Proteome of mouse hepatocytes sorted into eight layers along the liver lobule

Liver lobules are organised around blood flowing from portal veins to a central vein, and hepatocytes along this axis divide metabolic work between them, a pattern called zonation. Here mouse hepatocytes were separated by flow sorting into eight populations along the lobule axis, using two surface markers with opposite gradients, CD73 and E-cadherin. Each population was then profiled by label-free mass spectrometry.

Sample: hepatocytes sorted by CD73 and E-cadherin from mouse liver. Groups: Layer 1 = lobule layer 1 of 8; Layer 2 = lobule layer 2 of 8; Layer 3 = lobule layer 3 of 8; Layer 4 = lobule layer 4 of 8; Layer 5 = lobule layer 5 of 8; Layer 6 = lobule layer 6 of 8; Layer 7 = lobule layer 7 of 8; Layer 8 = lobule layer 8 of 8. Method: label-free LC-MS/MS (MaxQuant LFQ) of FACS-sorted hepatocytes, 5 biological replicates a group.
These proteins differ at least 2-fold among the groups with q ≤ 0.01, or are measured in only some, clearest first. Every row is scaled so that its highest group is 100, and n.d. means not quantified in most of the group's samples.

| gene | Layer 1 | Layer 2 | Layer 3 | Layer 4 | Layer 5 | Layer 6 | Layer 7 | Layer 8 |
| --- | --- | --- | --- | --- | --- | --- | --- | --- |
| Oat | 100 | 74 | 48 | 24 | 1 | <1 | <1 | <1 |
| Aldh3a2 | 100 | 87 | 69 | 58 | 3 | 1 | <1 | <1 |
| Gulo | 100 | 77 | 62 | 50 | 8 | 5 | 2 | 2 |
| Glul | 100 | 60 | 16 | 2 | <1 | <1 | <1 | <1 |
| Cyp1a2 | 100 | 90 | 71 | 62 | 12 | 7 | 4 | 3 |
| Cyp2e1 | 100 | 93 | 91 | 82 | 11 | 5 | 2 | 1 |
| Ces2c | 100 | 85 | 60 | 38 | 4 | 4 | 3 | 4 |
| Cyp2c29 | 96 | 100 | 95 | 96 | 8 | 5 | 2 | 2 |
| Cyp2c50 | 100 | 98 | 82 | 73 | 13 | 7 | 4 | 4 |
| Hsd3b7 | 95 | 100 | 88 | 90 | 20 | 8 | 3 | 1 |
| Hsd17b13 | 8 | 9 | 7 | 9 | 91 | 99 | 95 | 100 |
| Cyp2c54 | 99 | 100 | 87 | 80 | 17 | 9 | 6 | 4 |
| Csad | 84 | 76 | 92 | 100 | 10 | 6 | 4 | 3 |
| Arg1 | 3 | 10 | 25 | 35 | 63 | 93 | 91 | 100 |
| Ass1 | 6 | 11 | 24 | 32 | 57 | 73 | 98 | 100 |
| Uroc1 | 6 | 9 | 16 | 20 | 59 | 76 | 100 | 100 |
| Cps1 | 4 | 12 | 25 | 40 | 100 | 81 | 70 | 74 |
| Cyp3a11 | 99 | 100 | 98 | 89 | 14 | 10 | 8 | 10 |
| Cyp2c67 | 100 | 89 | 77 | 74 | 22 | 17 | 12 | 10 |
| Rgn | 100 | 88 | 88 | 78 | 21 | 14 | 9 | 7 |
| Slc22a1 | 100 | 69 | 59 | 40 | 3 | 5 | 2 | 2 |
| Pon1 | 100 | 97 | 82 | 72 | 21 | 15 | 12 | 13 |
| Cyp4a12b | 100 | 96 | 81 | 53 | 13 | 11 | 10 | 9 |
| Cyp2c40 | 100 | 83 | 53 | 39 | 17 | 8 | 8 | 8 |
| Cyp4a10 | 100 | 86 | 58 | 61 | 10 | 9 | 2 | 4 |
| Acot1 | 100 | 88 | 75 | 64 | 21 | 17 | 11 | 11 |
| Mup8 | 43 | 51 | 100 | 86 | 12 | 9 | 8 | 7 |
| Rmdn2 | 100 | 94 | 85 | 68 | 29 | 25 | 19 | 16 |
| Rdh16f1 | 100 | 84 | 62 | 49 | 11 | 14 | 15 | 16 |
| Pex11a | 100 | 82 | 76 | 70 | 20 | 15 | 12 | 13 |
| Ak4 | 11 | 14 | 21 | 31 | 100 | 89 | 89 | 88 |
| Gstm3 | 100 | 94 | 54 | 39 | 10 | 10 | 10 | 10 |
| Por | 100 | 97 | 83 | 77 | 34 | 29 | 25 | 24 |
| Pck1 | 9 | 9 | 15 | 20 | 50 | 68 | 87 | 100 |
| Asl | 16 | 18 | 26 | 32 | 62 | 79 | 99 | 100 |
| Ftcd | 16 | 20 | 28 | 35 | 67 | 84 | 97 | 100 |
| Entpd5 | 100 | 93 | 83 | 74 | 28 | 25 | 23 | 25 |
| Slco1b2 | 100 | 88 | 87 | 81 | 33 | 28 | 24 | 22 |
| Mup14 | 100 | 95 | 78 | 71 | 23 | 22 | 19 | 21 |
| Fmo1 | 100 | 85 | 72 | 62 | 27 | 27 | 24 | 23 |
| Prodh | 100 | 87 | 74 | 56 | 33 | 25 | 23 | 25 |
| Slc25a21 | 90 | 100 | 68 | 57 | 21 | 17 | 10 | 13 |
| Acly | 22 | 20 | 26 | 28 | 63 | 73 | 93 | 100 |
| Blvrb | 100 | 89 | 76 | 59 | 18 | 17 | 18 | 18 |
| Gstm2 | 100 | 75 | 71 | 47 | 17 | 18 | 19 | 17 |
| Ces2e | 100 | 92 | 84 | 80 | 34 | 34 | 29 | 31 |
| Cpox | 100 | 92 | 85 | 67 | 38 | 32 | 28 | 28 |
| Acaa1b | 99 | 100 | 95 | 88 | 36 | 29 | 25 | 23 |
| Cyb5a | 100 | 95 | 92 | 85 | 44 | 35 | 31 | 29 |
| Mtarc2 | 100 | 93 | 87 | 78 | 45 | 40 | 35 | 30 |
| Agxt | 23 | 27 | 33 | 42 | 100 | 92 | 82 | 90 |
| Etnppl | 8 | 6 | 7 | 8 | 44 | 67 | 83 | 100 |
| Gpd2 | 100 | 95 | 81 | 74 | 43 | 37 | 32 | 31 |
| Got1 | 22 | 25 | 29 | 36 | 60 | 71 | 94 | 100 |
| Cyp4a12a | 100 | 94 | 86 | 81 | 34 | 32 | 30 | 34 |
| Creg1 | 100 | 82 | 73 | 58 | 34 | 30 | 26 | 24 |
| Rida | 26 | 27 | 25 | 27 | 64 | 73 | 84 | 100 |
| Ugt2b35 | 100 | 86 | 77 | 71 | 41 | 34 | 32 | 30 |
| Hsd17b11 | 100 | 91 | 75 | 70 | 40 | 34 | 29 | 33 |
| Eci2 | 98 | 100 | 94 | 83 | 50 | 41 | 34 | 34 |
| Cyp7b1 | 98 | 100 | 94 | 91 | 48 | 34 | 32 | 30 |
| Ugt1a2 | 100 | 88 | 88 | 79 | 44 | 33 | 28 | 25 |
| Ugt2b1 | 100 | 89 | 93 | 88 | 50 | 43 | 37 | 39 |
| Hsd11b1 | 27 | 31 | 42 | 48 | 100 | 97 | 91 | 98 |
| Cyp27a1 | 96 | 100 | 95 | 91 | 54 | 42 | 36 | 36 |
| Crat | 82 | 89 | 100 | 95 | 55 | 47 | 37 | 21 |
| Dhrs1 | 100 | 84 | 84 | 70 | 43 | 38 | 36 | 35 |
| Eppk1 | 25 | 31 | 33 | 41 | 83 | 100 | 94 | 98 |
| Aldh1a1 | 100 | 94 | 82 | 71 | 30 | 28 | 29 | 29 |
| Otc | 23 | 29 | 42 | 52 | 100 | 91 | 82 | 89 |
| Gsta1 | 24 | 21 | 29 | 32 | 74 | 79 | 97 | 100 |
| Rdh16f2 | 16 | 18 | 32 | 42 | 71 | 94 | 78 | 100 |
| Sult2a8 | 99 | 98 | 92 | 100 | 50 | 42 | 35 | 30 |
| Sqor | 42 | 40 | 39 | 32 | 100 | 99 | 99 | 99 |
| Fbp1 | 29 | 30 | 34 | 38 | 63 | 79 | 100 | 99 |
| Ugt2b34 | 100 | 91 | 89 | 79 | 47 | 42 | 37 | 38 |
| Ethe1 | 30 | 39 | 42 | 49 | 100 | 97 | 92 | 97 |
| Ugt1a9 | 30 | 36 | 33 | 39 | 89 | 92 | 89 | 100 |
| Ces1c | 100 | 95 | 86 | 80 | 49 | 45 | 42 | 38 |
| Hsd3b5 | 95 | 97 | 98 | 100 | 70 | 55 | 44 | 40 |
| Gstt3 | 100 | 80 | 77 | 62 | 21 | 24 | 26 | 26 |
| Aass | 30 | 37 | 41 | 57 | 100 | 87 | 78 | 86 |
| Serpina1e | 25 | 39 | 43 | 75 | 100 | 98 | 81 | 96 |
| Aox3 | 32 | 31 | 36 | 43 | 73 | 83 | 100 | 96 |
| Rbp4 | 100 | 80 | 68 | 66 | 39 | 41 | 33 | 29 |
| Aldob | 34 | 32 | 38 | 44 | 66 | 77 | 100 | 98 |
| Aqp9 | 100 | 80 | 97 | 94 | 46 | 42 | 31 | 36 |
| Ugt1a1 | 100 | 96 | 85 | 81 | 47 | 46 | 38 | 39 |
| Atp11c | 100 | 95 | 91 | 83 | 56 | 50 | 44 | 44 |
| Lipa | 93 | 100 | 77 | 76 | 46 | 41 | 41 | 39 |
| Ehhadh | 91 | 97 | 100 | 95 | 57 | 50 | 44 | 40 |
| Ephx1 | 97 | 100 | 95 | 99 | 62 | 53 | 45 | 45 |
| S100a1 | 26 | 22 | 37 | 41 | 46 | 80 | 88 | 100 |
| Cyb5b | 96 | 100 | 90 | 80 | 60 | 55 | 47 | 42 |
| Gstp1/Gstp2 | 32 | 30 | 36 | 43 | 69 | 81 | 100 | 98 |
| Tkfc | 36 | 34 | 39 | 42 | 68 | 76 | 97 | 100 |
| Acot8 | 100 | 96 | 85 | 76 | 55 | 44 | 38 | 37 |
| Naga | 100 | 94 | 88 | 78 | 47 | 47 | 41 | 46 |
| Abhd6 | 100 | 94 | 75 | 74 | 46 | 38 | 32 | 35 |
| Fga | 43 | 41 | 55 | 59 | 87 | 98 | 100 | 89 |
| Keg1 | 32 | 38 | 54 | 68 | 100 | 95 | 79 | 82 |
| Cyp4f14 | 100 | 90 | 83 | 78 | 53 | 48 | 42 | 42 |
| Hspa1b/Hspa1a | 100 | 87 | 72 | 66 | 24 | 24 | 24 | 18 |
| Ugt3a2 | 100 | 100 | 87 | 87 | 52 | 50 | 45 | 46 |
| Decr2 | 79 | 100 | 96 | 87 | 53 | 48 | 43 | 41 |
| Cyp2c70 | 94 | 100 | 92 | 96 | 74 | 57 | 47 | 46 |
| Gstm6 | 100 | 76 | 68 | 61 | 26 | 24 | 30 | 27 |
| Fdx1 | 99 | 90 | 100 | 88 | 64 | 58 | 52 | 41 |
| Alb | 43 | 43 | 49 | 50 | 94 | 96 | 99 | 100 |
| Gm2a | 18 | 27 | 47 | 55 | 100 | 94 | 85 | 81 |
| Acot4 | 100 | 93 | 75 | 63 | 33 | 27 | 22 | 20 |
| Dhrs7b | 100 | 100 | 87 | 82 | 39 | 43 | 31 | 30 |
| Acaa1a | 96 | 100 | 99 | 80 | 47 | 41 | 35 | 39 |
| Alcam | 44 | 50 | 48 | 61 | 99 | 95 | 94 | 100 |
| Slco1a1 | 94 | 100 | 99 | 91 | 60 | 56 | 49 | 48 |
| Hsd17b4 | 95 | 100 | 90 | 84 | 59 | 52 | 47 | 44 |
| Flot2 | 100 | 84 | 75 | 64 | 23 | 45 | 43 | 33 |
| Alad | 100 | 94 | 87 | 68 | 37 | 36 | 42 | 41 |
| Abcg2 | 100 | 96 | 75 | 74 | 44 | 45 | 39 | 40 |
| Slc38a3 | 42 | 43 | 47 | 52 | 92 | 90 | 96 | 100 |
| Cyp2a12 | 44 | 45 | 46 | 50 | 100 | 98 | 85 | 88 |
| Ces1 | 83 | 92 | 100 | 99 | 65 | 56 | 51 | 49 |
| Ftl1 | 100 | 86 | 79 | 58 | 36 | 33 | 35 | 39 |
| Hpx | 46 | 44 | 48 | 50 | 100 | 95 | 96 | 94 |
| Akr1c6 | 100 | 83 | 81 | 73 | 38 | 35 | 35 | 35 |
| Stbd1 | 100 | 96 | 95 | 83 | 53 | 54 | 52 | 45 |
| Ctsc | 43 | 38 | 31 | 25 | 75 | 98 | 96 | 100 |
| Phyh | 95 | 100 | 94 | 84 | 66 | 60 | 51 | 48 |
| Tmem30a | 100 | 92 | 96 | 90 | 53 | 49 | 44 | 42 |
| Mup20 | 41 | 45 | 51 | 48 | 80 | 83 | 95 | 100 |
| Abcc2 | 100 | 88 | 81 | 72 | 57 | 52 | 47 | 49 |
| Endog | 47 | 55 | 53 | 59 | 96 | 99 | 94 | 100 |
| Hsd17b10 | 95 | 100 | 93 | 92 | 58 | 53 | 46 | 48 |
| Arl6ip1 | 100 | 87 | 92 | 89 | 42 | 42 | 42 | 39 |
| Mgst1 | 89 | 100 | 91 | 83 | 54 | 47 | 45 | 43 |
| Acox1 | 91 | 92 | 100 | 86 | 60 | 53 | 46 | 44 |
| Ugt3a1 | 100 | 90 | 79 | 75 | 47 | 43 | 42 | 43 |
| Ca3 | 97 | 96 | 100 | 93 | 44 | 41 | 48 | 44 |
| Gusb | 49 | 49 | 55 | 64 | 97 | 100 | 97 | 99 |
| Nat8f5 | 97 | 100 | 79 | 69 | 44 | 40 | 36 | 42 |
| Mug2 | 39 | 28 | 21 | 34 | 100 | 89 | 81 | 85 |
| Gstm1 | 100 | 78 | 84 | 75 | 35 | 36 | 43 | 39 |
| Dhcr7 | 41 | 48 | 56 | 74 | 100 | 96 | 92 | 98 |
| Scd1/Scd3/Scd2 | 29 | 39 | 65 | 78 | 100 | 95 | 83 | 80 |
| Htatip2 | 95 | 100 | 90 | 84 | 60 | 52 | 45 | 51 |
| Npc1 | 100 | 94 | 69 | 62 | 56 | 37 | 30 | 44 |
| Ugt1a6b | 100 | 92 | 85 | 84 | 61 | 52 | 46 | 46 |
| Slc29a1 | 100 | 90 | 84 | 74 | 38 | 50 | 35 | 48 |
| Slc25a12 | 40 | 50 | 46 | 56 | 94 | 92 | 92 | 100 |
| Gsta3 | 100 | 87 | 92 | 93 | 43 | 40 | 46 | 48 |
| Urad | 30 | 28 | 42 | 51 | 75 | 89 | 100 | 86 |
| Gcat | 47 | 51 | 53 | 61 | 100 | 84 | 79 | 82 |
| Pon3 | 100 | 95 | 79 | 76 | 57 | 54 | 49 | 53 |
| Spryd4 | 37 | 41 | 46 | 60 | 100 | 74 | 68 | 73 |
| 4931406C07Rik | 98 | 100 | 84 | 79 | 41 | 39 | 44 | 47 |
| Ogdh | 50 | 56 | 61 | 62 | 100 | 92 | 84 | 86 |
| Sucla2 | 49 | 54 | 61 | 66 | 100 | 93 | 87 | 86 |
| Slc25a45 | 95 | 100 | 83 | 71 | 52 | 43 | 38 | 30 |
| Gys2 | 46 | 45 | 50 | 49 | 64 | 94 | 96 | 100 |
| Pklr | 47 | 46 | 45 | 48 | 76 | 81 | 100 | 95 |
| Idi1 | 39 | 45 | 50 | 65 | 81 | 93 | 91 | 100 |
| Cth | 41 | 41 | 48 | 56 | 66 | 75 | 100 | 94 |
| Abcb4 | 100 | 91 | 83 | 74 | 54 | 51 | 49 | 51 |
| Cbs | 47 | 44 | 44 | 52 | 66 | 79 | 100 | 95 |
| Pafah2 | 100 | 85 | 83 | 76 | 43 | 50 | 37 | 39 |
| Uox | 43 | 52 | 62 | 69 | 100 | 84 | 82 | 83 |
| Dnajb12 | 78 | 100 | 82 | 73 | 68 | 40 | 47 | 32 |
| Sorbs2 | 37 | 38 | 62 | 59 | 62 | 84 | 99 | 100 |
| F11r | 46 | 48 | 60 | 52 | 100 | 80 | 76 | 77 |
| Akr1a1 | 100 | 91 | 81 | 75 | 44 | 43 | 54 | 55 |
| C8a | 28 | 33 | 48 | 52 | 90 | 87 | 100 | 90 |
| Tars1 | 46 | 42 | 49 | 56 | 68 | 79 | 100 | 95 |
| Slc4a4 | 100 | 97 | 88 | 74 | 47 | 43 | 42 | 46 |
| Khk | 46 | 44 | 47 | 55 | 67 | 75 | 100 | 100 |
| Elovl2 | 39 | 48 | 49 | 55 | 100 | 84 | 72 | 96 |
| Rnpep | 100 | 98 | 91 | 90 | 22 | 42 | 47 | 37 |
| Cdh2 | 100 | 90 | 77 | 73 | 60 | 46 | 39 | 44 |
| Tmem205 | 100 | 90 | 92 | 90 | 54 | 52 | 41 | 48 |
| Gpi | 53 | 44 | 48 | 48 | 61 | 75 | 100 | 100 |
| Bet1 | 94 | 99 | 100 | 97 | 61 | 61 | 59 | 48 |
| Asah1 | 94 | 100 | 90 | 86 | 66 | 61 | 53 | 50 |
| Me1 | 100 | 93 | 94 | 92 | 45 | 44 | 49 | 44 |
| Sord | 100 | 94 | 87 | 78 | 45 | 46 | 53 | 57 |
| Gstt1 | 100 | 86 | 83 | 71 | 42 | 49 | 53 | 53 |
| Psmb5 | 100 | 82 | 91 | 82 | 48 | 50 | 55 | 47 |
| Pex19 | 100 | 94 | 89 | 82 | 39 | 46 | 37 | 37 |
| Mov10 | 34 | 32 | 42 | 39 | 58 | 82 | 100 | 83 |
| Hoga1 | 39 | 41 | 53 | 61 | 100 | 79 | 70 | 83 |
| Hprt1 | 100 | 99 | 93 | 74 | 43 | 46 | 54 | 54 |
| Hpd | 100 | 90 | 90 | 83 | 46 | 50 | 59 | 59 |
| Pex6 | 94 | 100 | 100 | 96 | 55 | 51 | 54 | 36 |
| Ppif | 55 | 49 | 65 | 66 | 100 | 95 | 86 | 87 |
| Pter | 51 | 51 | 48 | 53 | 69 | 89 | 97 | 100 |
| Enpp1 | 100 | 92 | 85 | 75 | 64 | 62 | 46 | 56 |
| Nampt | 49 | 44 | 44 | 54 | 67 | 78 | 94 | 100 |
| Kynu | 49 | 55 | 62 | 74 | 79 | 81 | 98 | 100 |
| As3mt | 22 | 36 | 29 | 23 | 45 | 67 | 91 | 100 |
| Selenbp2 | 44 | 48 | 62 | 68 | 74 | 79 | 100 | 99 |
| Creld1 | 86 | 93 | 100 | 90 | 57 | 52 | 55 | 36 |
| Slc25a25 | 53 | 47 | 57 | 57 | 90 | 100 | 95 | 88 |
| Paqr9 | 91 | 76 | 92 | 100 | 69 | 57 | 48 | 44 |
| Eml2 | 100 | 75 | 83 | 61 | 41 | 31 | 34 | 28 |
| Mpdu1 | 97 | 100 | 70 | 85 | 56 | 53 | 48 | 62 |
| Gnmt | 52 | 45 | 55 | 61 | 70 | 73 | 90 | 100 |
| Ndufaf7 | 31 | 42 | 76 | 41 | 100 | 92 | 77 | 69 |
| Gapdh | 48 | 46 | 48 | 56 | 69 | 83 | 100 | 97 |
| H1-0 | 47 | 51 | 58 | 54 | 100 | 90 | 78 | 63 |
| Mrpl43 | 100 | 78 | 54 | 50 | 60 | 47 | 53 | 38 |
| Cd1d1/Cd1d2 | 55 | 49 | 56 | 64 | 100 | 94 | 82 | 80 |
| Tysnd1 | 83 | 92 | 94 | 100 | 71 | 63 | 57 | 44 |
| Tfr2 | 24 | 34 | 35 | 33 | 54 | 57 | 57 | 100 |
| Pdxk | 100 | 89 | 71 | 66 | 42 | 52 | 53 | 58 |
| Gss | 51 | 45 | 48 | 45 | 64 | 73 | 96 | 100 |
| Dmac2 | 47 | 58 | 71 | 65 | 75 | 86 | 97 | 100 |
| Nags | 44 | 49 | 68 | 80 | 100 | 76 | 68 | 76 |
| Pex1 | 89 | 100 | 90 | 84 | 69 | 59 | 53 | 45 |
| Tubb2a | 47 | 50 | 52 | 57 | 71 | 84 | 100 | 97 |
| Mal2 | 47 | 63 | 59 | 77 | 100 | 84 | 69 | 89 |
| Gne | 100 | 86 | 85 | 81 | 40 | 53 | 55 | 61 |
| Bola3 | 49 | 51 | 56 | 64 | 100 | 94 | 97 | 79 |
| Pctp | 94 | 95 | 88 | 100 | 49 | 50 | 52 | 57 |
| Kyat1 | 46 | 39 | 52 | 59 | 66 | 80 | 97 | 100 |
| Coq5 | 41 | 43 | 48 | 43 | 85 | 100 | 60 | 70 |
| H2az2/H2az1 | 50 | 57 | 63 | 63 | 100 | 85 | 77 | 73 |
| Xdh | 100 | 88 | 71 | 73 | 44 | 51 | 58 | 61 |
| Arf6 | 100 | 91 | 76 | 71 | 46 | 50 | 57 | 59 |
| Gpd1l | 99 | 82 | 100 | 82 | 39 | 45 | 61 | 71 |
| Tdo2 | 56 | 48 | 56 | 60 | 71 | 84 | 90 | 100 |
| Aars1 | 100 | 79 | 75 | 70 | 49 | 51 | 62 | 63 |
| Akr1c14 | 100 | 86 | 72 | 69 | 49 | 46 | 58 | 59 |
| Afg1l | 45 | 58 | 49 | 44 | 79 | 90 | 100 | 70 |
| Cd81 | 93 | 100 | 74 | 70 | 63 | 59 | 50 | 60 |
| 1600014C10Rik | 74 | 100 | 73 | 76 | 47 | 46 | 49 | 59 |
| Coro1c | 54 | 39 | 59 | 65 | 77 | 95 | 100 | 94 |
| Abcc3 | 100 | 96 | 83 | 80 | 52 | 55 | 48 | 43 |
| Gamt | 46 | 45 | 51 | 52 | 63 | 78 | 100 | 80 |
| Ahcyl1/Ahcyl2 | 100 | 80 | 86 | 77 | 45 | 56 | 62 | 71 |
| Abhd12 | 100 | 87 | 79 | 75 | 78 | 76 | 46 | 44 |
| Hsd17b7 | 100 | 98 | 88 | 84 | 53 | 56 | 44 | 51 |
| Gphn | 100 | 76 | 95 | 87 | 48 | 50 | 54 | 53 |
| Trim23 | 100 | 74 | 59 | 65 | 48 | 40 | 37 | 48 |
| Npepps | 93 | 84 | 89 | 86 | 39 | 75 | 100 | 86 |
| Coq7 | 50 | 51 | 62 | 61 | 85 | 99 | 100 | 77 |
| Hmgn5 | 48 | 39 | 69 | 64 | 97 | 94 | 100 | 92 |
| Nudt19 | 49 | 64 | 61 | 73 | 100 | 81 | 74 | 79 |
| Acaca | 48 | 48 | 52 | 62 | 67 | 86 | 100 | 95 |
| Fabp2 | 93 | 65 | 100 | 99 | 40 | 56 | 60 | 59 |
| Atp5mj | 45 | 54 | 65 | 60 | 100 | 85 | 90 | 90 |
| Mtnd4 | 45 | 68 | 57 | 75 | 100 | 91 | 72 | 97 |
| Ilvbl | 100 | 82 | 90 | 70 | 58 | 62 | 57 | 47 |
| Ndufaf3 | 56 | 59 | 47 | 73 | 100 | 80 | 94 | 77 |
| Fcgrt | 78 | 100 | 60 | 78 | 94 | 75 | 42 | 86 |
| Aldoa | 61 | 47 | 51 | 55 | 58 | 72 | 96 | 100 |
| Nbas | 100 | 98 | 80 | 79 | 74 | 61 | 49 | 59 |
| Acat3 | 49 | 52 | 64 | 56 | 57 | 78 | 100 | 95 |

Classic pericentral enzymes peak in layer 1 and fall steeply toward layer 8: glutamine synthetase, ornithine aminotransferase, and cytochromes P450 such as Cyp2e1 and Cyp1a2. Urea cycle enzymes (Arg1, Ass1, Cps1) and histidine catabolism (Uroc1) rise toward the later layers. This places layer 1 next to the central vein and layer 8 nearest the portal side. Many drug-metabolising P450s change abruptly between layers 4 and 5 rather than gradually, so that boundary may partly reflect how the sorting gates divided the cells.